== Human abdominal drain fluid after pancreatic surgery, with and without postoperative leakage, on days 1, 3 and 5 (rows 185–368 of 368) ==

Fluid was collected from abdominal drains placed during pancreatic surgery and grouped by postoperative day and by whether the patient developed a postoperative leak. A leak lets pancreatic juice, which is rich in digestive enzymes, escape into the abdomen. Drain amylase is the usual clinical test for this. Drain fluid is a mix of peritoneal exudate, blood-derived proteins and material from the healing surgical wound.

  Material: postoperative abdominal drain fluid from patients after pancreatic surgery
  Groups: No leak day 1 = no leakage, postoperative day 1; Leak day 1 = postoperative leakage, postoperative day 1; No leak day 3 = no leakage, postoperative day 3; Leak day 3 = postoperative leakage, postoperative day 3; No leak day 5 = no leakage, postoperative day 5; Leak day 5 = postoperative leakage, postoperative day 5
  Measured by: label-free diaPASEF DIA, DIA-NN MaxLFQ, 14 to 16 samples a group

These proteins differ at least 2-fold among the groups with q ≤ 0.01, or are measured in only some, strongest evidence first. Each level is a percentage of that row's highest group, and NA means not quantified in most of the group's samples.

Symbol	Accession	Name	No leak day 1	Leak day 1	No leak day 3	Leak day 3	No leak day 5	Leak day 5
MDH2	P40926	Malate dehydrogenase, mitochondrial	76	100	47	58	35	45
BLVRA	P53004	Biliverdin reductase A	71	100	40	66	45	52
C11orf54	Q9H0W9	Ester hydrolase C11orf54	49	100	31	56	NA	40
CFHR5	Q9BXR6	Complement factor H-related protein 5	53	35	67	51	92	100
ALDH2	P05091	Aldehyde dehydrogenase, mitochondrial	61	100	29	50	NA	43
TXN	P10599	Thioredoxin	69	100	50	99	57	90
NAXE	Q8NCW5	NAD(P)H-hydrate epimerase	63	100	49	60	43	74
APOA4	P06727	Apolipoprotein A-IV	77	33	100	41	90	38
AHCY	P23526	Adenosylhomocysteinase	71	100	52	79	45	58
RSU1	Q15404	Ras suppressor protein 1	95	100	57	79	43	77
EPB41	P11171	Protein 4.1	58	100	42	62	32	52
PNP	P00491	Purine nucleoside phosphorylase	61	100	39	90	40	52
IGKV2-40/IGKV2D-40	A0A087WW87	Immunoglobulin kappa variable 2-40	61	38	100	46	89	55
GUSB	P08236	Beta-glucuronidase	62	52	33	60	59	100
PGD	P52209	6-phosphogluconate dehydrogenase, decarboxylating	60	79	38	100	35	46
OAF	Q86UD1	Out at first protein homolog	35	30	57	42	72	100
PSMA7	O14818	Proteasome subunit alpha type-7	54	100	54	89	49	71
YWHAB	P31946	14-3-3 protein beta/alpha	54	80	44	100	44	57
PSME1	Q06323	Proteasome activator complex subunit 1	54	100	52	87	48	61
SERPINB1	P30740	Leukocyte elastase inhibitor	69	63	50	100	30	51
COL12A1	Q99715	Collagen alpha-1(XII) chain	41	39	70	46	100	79
APEH	P13798	Acylamino-acid-releasing enzyme	54	100	46	56	40	65
HSPG2	P98160	Basement membrane-specific heparan sulfate proteoglycan core protein	60	40	100	67	98	88
CAPN1	P07384	Calpain-1 catalytic subunit	72	100	57	87	48	58
FN1	P02751	Fibronectin	48	37	58	47	93	100
STOM	P27105	Stomatin	73	100	33	62	27	42
DCUN1D1	Q96GG9	DCN1-like protein 1	56	100	41	61	32	51
SOD2	P04179	Superoxide dismutase [Mn], mitochondrial	66	77	52	100	42	87
CCL18	P55774	C-C motif chemokine 18	59	36	100	54	81	79
PHGDH	O43175	D-3-phosphoglycerate dehydrogenase	94	100	63	46	59	50
DCXR	Q7Z4W1	L-xylulose reductase	82	100	48	50	40	45
ANXA2/ANXA2P2	P07355	Annexin A2	90	100	47	44	56	61
MYL9/MYL12A/MYL12B	P24844	Myosin regulatory light polypeptide 9	45	50	36	100	37	40
CTHRC1	Q96CG8	Collagen triple helix repeat-containing protein 1	NA	NA	NA	38	72	100
RNASE4	P34096	Ribonuclease 4	66	46	100	39	90	74
PSMA3	P25788	Proteasome subunit alpha type-3	52	86	57	100	50	84
SAMHD1	Q9Y3Z3	Deoxynucleoside triphosphate triphosphohydrolase SAMHD1	69	48	100	69	93	79
FTL	P02792	Ferritin light chain	44	38	91	76	70	100
PTGDS	P41222	Prostaglandin-H2 D-isomerase	57	33	88	43	100	74
C1R	P00736	Complement C1r subcomponent	42	37	71	46	80	100
IGKV1-39/IGKV1D-39	P01597	Immunoglobulin kappa variable 1-39	52	43	100	35	67	39
C1RL	Q9NZP8	Complement C1r subcomponent-like protein	48	33	89	51	87	100
REG1A	P05451	Lithostathine-1-alpha	32	77	47	84	48	100
ADA2	Q9NZK5	Adenosine deaminase 2	66	47	85	55	100	97
PRDX1	Q06830	Peroxiredoxin-1	55	100	47	68	54	65
CST3	P01034	Cystatin-C	65	36	100	46	90	85
ARG1	P05089	Arginase-1	66	93	41	100	43	68
COL18A1	P39060	Collagen alpha-1(XVIII) chain	84	46	100	43	98	75
PSAP	P07602	Prosaposin	47	48	79	100	62	76
VCP	P55072	Transitional endoplasmic reticulum ATPase	70	100	53	80	50	65
CELA2A	P08217	Chymotrypsin-like elastase family member 2A	NA	100	NA	69	NA	29
MARCO	Q9UEW3	Macrophage receptor MARCO	50	NA	100	79	89	83
SHBG	P04278	Sex hormone-binding globulin	78	30	83	31	100	61
RPS18	P62269	Small ribosomal subunit protein uS13	54	50	83	60	100	64
HSPA1A/HSPA1B	P0DMV8	Heat shock 70 kDa protein 1A	100	98	63	90	47	46
LDHB	P07195	L-lactate dehydrogenase B chain	63	100	51	69	48	61
IGHG4	P01861	Immunoglobulin heavy constant gamma 4	100	49	90	34	96	75
STX7	O15400	Syntaxin-7	58	90	49	100	33	58
SERPINF2	P08697	Alpha-2-antiplasmin	51	30	84	47	88	100
MARCKS	P29966	Myristoylated alanine-rich C-kinase substrate	60	46	90	97	100	98
RNASET2	O00584	Ribonuclease T2	50	47	67	100	63	93
C5	P01031	Complement C5	51	37	66	38	100	86
LYVE1	Q9Y5Y7	Lymphatic vessel endothelial hyaluronic acid receptor 1	30	34	49	55	88	100
GSTO1	P78417	Glutathione S-transferase omega-1	75	100	54	74	43	61
CPN1	P15169	Carboxypeptidase N catalytic chain	50	33	70	57	100	73
LUM	P51884	Lumican	50	34	98	51	100	92
ESD	P10768	S-formylglutathione hydrolase	70	100	47	71	46	59
PI16	Q6UXB8	Peptidase inhibitor 16	61	40	97	52	100	67
H3-7/H3C1/H3-3A/…	Q5TEC6	Histone H3-7	92	83	40	100	42	56
SEMA4B	Q9NPR2	Semaphorin-4B	76	47	100	54	86	67
ABI3BP	Q7Z7G0	Target of Nesh-SH3	56	39	90	65	85	100
PLXDC2	Q6UX71	Plexin domain-containing protein 2	69	39	100	47	79	59
ANXA3	P12429	Annexin A3	89	98	44	100	32	52
ROBO4	Q8WZ75	Roundabout homolog 4	69	44	100	59	87	77
S100A8	P05109	Protein S100-A8	57	51	52	100	38	70
IGFBP7	Q16270	Insulin-like growth factor-binding protein 7	76	57	100	37	63	52
PAICS	P22234	Bifunctional phosphoribosylaminoimidazole carboxylase/phosphoribosylaminoimidazole succinocarboxamide synthetase	66	100	53	65	47	56
FLNA	P21333	Filamin-A	100	84	61	71	46	48
HBA1	P69905	Hemoglobin subunit alpha	70	100	46	67	37	42
IGHV5-51	A0A0C4DH38	Immunoglobulin heavy variable 5-51	54	31	100	41	80	56
H4C1	P62805	Histone H4	95	74	49	100	38	58
YWHAZ	P63104	14-3-3 protein zeta/delta	64	89	55	100	42	55
SH3BGRL3	Q9H299	SH3 domain-binding glutamic acid-rich-like protein 3	47	66	74	100	64	79
ITLN1	Q8WWA0	Intelectin-1	100	69	50	34	61	61
CFHR2	P36980	Complement factor H-related protein 2	36	35	50	63	82	100
FUCA2	Q9BTY2	Plasma alpha-L-fucosidase	43	38	77	64	61	100
CFI	P05156	Complement factor I	49	34	57	48	82	100
GM2A	P17900	Ganglioside GM2 activator	47	41	69	70	78	100
UBE2V1/UBE2V2	Q13404	Ubiquitin-conjugating enzyme E2 variant 1	61	100	44	73	50	62
TPI1	P60174	Triosephosphate isomerase	73	100	50	78	47	56
ARPC3	O15145	Actin-related protein 2/3 complex subunit 3	53	58	48	100	41	53
LCN2	P80188	Neutrophil gelatinase-associated lipocalin	82	72	54	100	39	56
GCLM	P48507	Glutamate--cysteine ligase regulatory subunit	74	100	43	56	50	43
B2M	P61769	Beta-2-microglobulin	55	41	68	83	99	100
C1S	P09871	Complement C1s subcomponent	52	44	77	52	95	100
DSG2	Q14126	Desmoglein-2	47	41	100	49	80	77
ACTN1	P12814	Alpha-actinin-1	82	85	50	100	39	60
ADD1	P35611	Alpha-adducin	74	100	45	64	48	44
THBS2	P35442	Thrombospondin-2	44	NA	94	69	93	100
IGKV4-1	P06312	Immunoglobulin kappa variable 4-1	60	42	80	49	100	82
RAP1A/RAP1B	P62834	Ras-related protein Rap-1A	78	100	55	97	49	45
MGAT1	P26572	Alpha-1,3-mannosyl-glycoprotein 2-beta-N-acetylglucosaminyltransferase	48	38	75	62	100	94
CCDC80	Q76M96	Coiled-coil domain-containing protein 80	53	44	84	78	98	100
PGLS	O95336	6-phosphogluconolactonase	69	78	49	100	59	93
PGM3	O95394	Phosphoacetylglucosamine mutase	65	100	51	56	49	NA
LCP1	P13796	Plastin-2	51	49	56	100	51	73
HPR	P00739	Haptoglobin-related protein	56	40	76	41	100	73
PROCR	Q9UNN8	Endothelial protein C receptor	61	45	94	59	100	79
RNASE2	P10153	Non-secretory ribonuclease	44	43	43	72	100	84
UGP2	Q16851	UTP--glucose-1-phosphate uridylyltransferase	96	100	55	88	47	58
COMP	P49747	Cartilage oligomeric matrix protein	72	53	65	45	98	100
C1QA	P02745	Complement C1q subcomponent subunit A	66	48	82	57	100	96
IGHV1-18	A0A0C4DH31	Immunoglobulin heavy variable 1-18	44	37	100	49	99	63
TSN	Q15631	Translin	77	95	60	100	42	67
C2	P06681	Complement C2	60	42	76	50	100	93
FBLN1	P23142	Fibulin-1	69	45	100	64	98	87
PARK7	Q99497	Parkinson disease protein 7	83	100	56	64	48	52
CTSD	P07339	Cathepsin D	63	49	96	100	77	86
EEF1A1	P68104	Elongation factor 1-alpha 1	37	68	69	71	75	100
ECHS1	P30084	Enoyl-CoA hydratase, mitochondrial	80	100	NA	40	NA	NA
H2AC11/H2AC7/H2AC20/…	P0C0S8	Histone H2A type 1	100	57	57	68	44	46
PRELP	P51888	Prolargin	79	100	61	46	NA	NA
KRT18	P05783	Keratin, type I cytoskeletal 18	43	100	NA	49	NA	NA
COL5A2	P05997	Collagen alpha-2(V) chain	NA	NA	56	38	96	100
COPS4	Q9BT78	COP9 signalosome complex subunit 4	73	100	62	85	50	66
PYGL	P06737	Glycogen phosphorylase, liver form	83	86	53	100	45	67
C1QC	P02747	Complement C1q subcomponent subunit C	59	51	98	45	100	94
GPX1	P07203	Glutathione peroxidase 1	60	100	45	61	45	50
STAB1	Q9NY15	Stabilin-1	73	49	100	65	96	95
S100A12	P80511	Protein S100-A12	100	47	55	92	43	48
TALDO1	P37837	Transaldolase	54	87	51	100	43	56
IGHV3-49	A0A0A0MS15	Immunoglobulin heavy variable 3-49	72	46	100	50	95	74
ENPP2	Q13822	Autotaxin	62	49	99	73	100	95
PTPRF	P10586	Receptor-type tyrosine-protein phosphatase F	75	50	100	52	92	69
PLIN1	O60240	Perilipin-1	100	96	49	53	NA	52
CD36	P16671	Platelet glycoprotein 4	77	100	58	47	NA	NA
SERPING1	P05155	Plasma protease C1 inhibitor	56	42	68	53	100	99
CD44	P16070	CD44 antigen	50	44	100	57	78	62
PGLYRP1	O75594	Peptidoglycan recognition protein 1	86	83	59	100	43	50
COL6A2	P12110	Collagen alpha-2(VI) chain	46	46	91	62	100	75
GLOD4	Q9HC38	Glyoxalase domain-containing protein 4	70	100	56	89	45	83
BMP1	P13497	Bone morphogenetic protein 1	NA	NA	62	46	86	100
ITIH4	Q14624	Inter-alpha-trypsin inhibitor heavy chain H4	63	47	81	52	100	95
STAT3	P40763	Signal transducer and activator of transcription 3	100	48	75	50	NA	43
AOC3	Q16853	Amine oxidase [copper-containing] 3	75	100	74	47	66	51
GGH	Q92820	Gamma-glutamyl hydrolase	58	49	68	64	85	100
C8A	P07357	Complement component C8 alpha chain	54	47	83	45	73	100
FH	P07954	Fumarate hydratase, mitochondrial	68	100	55	62	48	56
RPL3	P39023	Large ribosomal subunit protein uL3	NA	49	100	56	NA	NA
ACTG2/ACTA2	P63267	Actin, gamma-enteric smooth muscle	100	93	67	42	NA	NA
CES1	P23141	Liver carboxylesterase 1	63	100	61	63	41	81
IGFBP5	P24593	Insulin-like growth factor-binding protein 5	47	NA	72	49	95	100
C8G	P07360	Complement component C8 gamma chain	56	47	83	45	88	100
PRPS1	P60891	Ribose-phosphate pyrophosphokinase 1	94	100	57	49	51	69
RAN	P62826	GTP-binding nuclear protein Ran	54	100	46	63	50	57
CP	P00450	Ceruloplasmin	68	46	80	62	99	100
CFD	P00746	Complement factor D	75	41	93	56	100	86
IGLL1	P15814	Immunoglobulin lambda-like polypeptide 1	93	52	93	45	100	60
CYB5R3	P00387	NADH-cytochrome b5 reductase 3	78	100	62	59	46	NA
MASP2	O00187	Mannan-binding lectin serine protease 2	45	49	56	56	98	100
TGM2	P21980	Protein-glutamine gamma-glutamyltransferase 2	72	100	47	57	50	53
RPS16	P62249	Small ribosomal subunit protein uS9	82	47	83	60	100	75
HADH	Q16836	Hydroxyacyl-coenzyme A dehydrogenase, mitochondrial	100	73	NA	47	NA	NA
MRC1	P22897	Macrophage mannose receptor 1	58	44	100	53	96	76
MYDGF	Q969H8	Myeloid-derived growth factor	47	100	NA	78	NA	55
EFEMP2	O95967	EGF-containing fibulin-like extracellular matrix protein 2	48	45	59	50	100	88
BLMH	Q13867	Bleomycin hydrolase	45	71	48	66	52	100
FETUB	Q9UGM5	Fetuin-B	98	63	84	46	100	98
IL1RL1	Q01638	Interleukin-1 receptor-like 1	100	98	50	60	NA	NA
ARHGDIB	P52566	Rho GDP-dissociation inhibitor 2	47	59	60	100	58	75
PSMD5	Q16401	26S proteasome non-ATPase regulatory subunit 5	62	100	51	48	52	58
APOD	P05090	Apolipoprotein D	78	45	100	53	99	93
ACTR3	P61158	Actin-related protein 3	71	71	50	100	55	67
BPIFB1	Q8TDL5	BPI fold-containing family B member 1	72	NA	100	47	92	NA
NAPA	P54920	Alpha-soluble NSF attachment protein	58	100	50	71	73	76
ENO1	P06733	Alpha-enolase	55	73	48	100	47	60
LRP1	Q07954	Prolow-density lipoprotein receptor-related protein 1	66	49	93	78	100	79
FAM20C	Q8IXL6	Extracellular serine/threonine protein kinase FAM20C	57	49	100	82	88	96
CLIC4	Q9Y696	Chloride intracellular channel protein 4	59	48	98	69	100	86
CLEC11A	Q9Y240	C-type lectin domain family 11 member A	NA	NA	72	50	96	100
CPA3	P15088	Mast cell carboxypeptidase A	100	72	NA	NA	NA	NA
FHL1	Q13642	Four and a half LIM domains protein 1	85	100	NA	NA	NA	NA
SPON2	Q9BUD6	Spondin-2	NA	NA	NA	NA	86	100
PDIA2	Q13087	Protein disulfide-isomerase A2	NA	100	NA	NA	NA	NA